Detergent-insoluble proteome of mouse Neuro-2a cells after 8 h of MG132 proteasome inhibition

Mouse Neuro-2a neuroblastoma cells were labelled with light, medium or heavy SILAC amino acids. They were treated for 8 hours with solvent (DMSO) or with 2.5 or 5 µM MG132, a peptide aldehyde that blocks the proteasome's proteolytic activity and so lets ubiquitinated and misfolded proteins build up. Equal numbers of cells from the three conditions were pooled before the detergent-insoluble material, where aggregated proteins collect, was isolated and analysed.

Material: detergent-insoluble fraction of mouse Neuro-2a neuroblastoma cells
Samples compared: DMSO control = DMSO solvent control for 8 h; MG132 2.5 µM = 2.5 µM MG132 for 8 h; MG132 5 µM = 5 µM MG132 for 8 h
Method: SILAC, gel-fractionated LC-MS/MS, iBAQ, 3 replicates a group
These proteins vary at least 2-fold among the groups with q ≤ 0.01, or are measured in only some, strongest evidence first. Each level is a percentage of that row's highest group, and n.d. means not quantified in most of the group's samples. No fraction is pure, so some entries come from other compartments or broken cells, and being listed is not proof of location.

Psma5, Proteasome subunit alpha type-5 [Q9Z2U1]	DMSO control = 10, MG132 2.5 µM = 58, MG132 5 µM = 100
Psmb2, Proteasome subunit beta type-2 [Q9R1P3]	DMSO control = 13, MG132 2.5 µM = 65, MG132 5 µM = 100
Ssb, Lupus La protein homolog [P32067]	DMSO control = 17, MG132 2.5 µM = 15, MG132 5 µM = 100
Psma6, Proteasome subunit alpha type-6 [Q9QUM9]	DMSO control = 17, MG132 2.5 µM = 65, MG132 5 µM = 100
Psmb3, Proteasome subunit beta type-3 [Q9R1P1]	DMSO control = 13, MG132 2.5 µM = 74, MG132 5 µM = 100
Fv4, MLV-related proviral Env polyprotein [P10404]	DMSO control = 18, MG132 2.5 µM = 83, MG132 5 µM = 100
Psmd3, 26S proteasome non-ATPase regulatory subunit 3 [P14685]	DMSO control = 28, MG132 2.5 µM = 73, MG132 5 µM = 100
Psmc5, 26S proteasome regulatory subunit 8 [P62196]	DMSO control = 31, MG132 2.5 µM = 73, MG132 5 µM = 100
Ubc/Ubb/Rps27a/…, Polyubiquitin-C [P0CG50]	DMSO control = 37, MG132 2.5 µM = 75, MG132 5 µM = 100
Psmd13, 26S proteasome non-ATPase regulatory subunit 13 [Q9WVJ2]	DMSO control = 27, MG132 2.5 µM = 74, MG132 5 µM = 100
Cdk1, Cyclin-dependent kinase 1 [P11440]	DMSO control = 32, MG132 2.5 µM = 68, MG132 5 µM = 100
Emd, Emerin [O08579]	DMSO control = 30, MG132 2.5 µM = 88, MG132 5 µM = 100
Psmd11, 26S proteasome non-ATPase regulatory subunit 11 [Q8BG32]	DMSO control = 39, MG132 2.5 µM = 75, MG132 5 µM = 100
Atp5f1a, ATP synthase F(1) complex subunit alpha, mitochondrial [Q03265]	DMSO control = 50, MG132 2.5 µM = 100, MG132 5 µM = 85
Prdx2, Peroxiredoxin-2 [Q61171]	DMSO control = 100, MG132 2.5 µM = 74, MG132 5 µM = 49
Suclg2, Succinate--CoA ligase [GDP-forming] subunit beta, mitochondrial [Q9Z2I8]	DMSO control = 45, MG132 2.5 µM = 100, MG132 5 µM = 88
Arhgdia, Rho GDP-dissociation inhibitor 1 [Q99PT1]	DMSO control = 100, MG132 2.5 µM = 49, MG132 5 µM = 66
Uba1, Ubiquitin-like modifier-activating enzyme 1 [Q02053]	DMSO control = 100, MG132 2.5 µM = 65, MG132 5 µM = 48

Subunits of both the 20S core (Psma5, Psma6, Psmb2, Psmb3) and the 19S regulatory particle (Psmc5, Psmd3, Psmd11, Psmd13) rise step by step with MG132 dose, together with polyubiquitin and Cdk1. This fits inhibited proteasomes and ubiquitinated cargo collecting in insoluble aggregates. The mitochondrial proteins Atp5f1a and Suclg2 peak at the lower dose, and all levels here describe what partitions into the insoluble fraction, not total cellular amounts.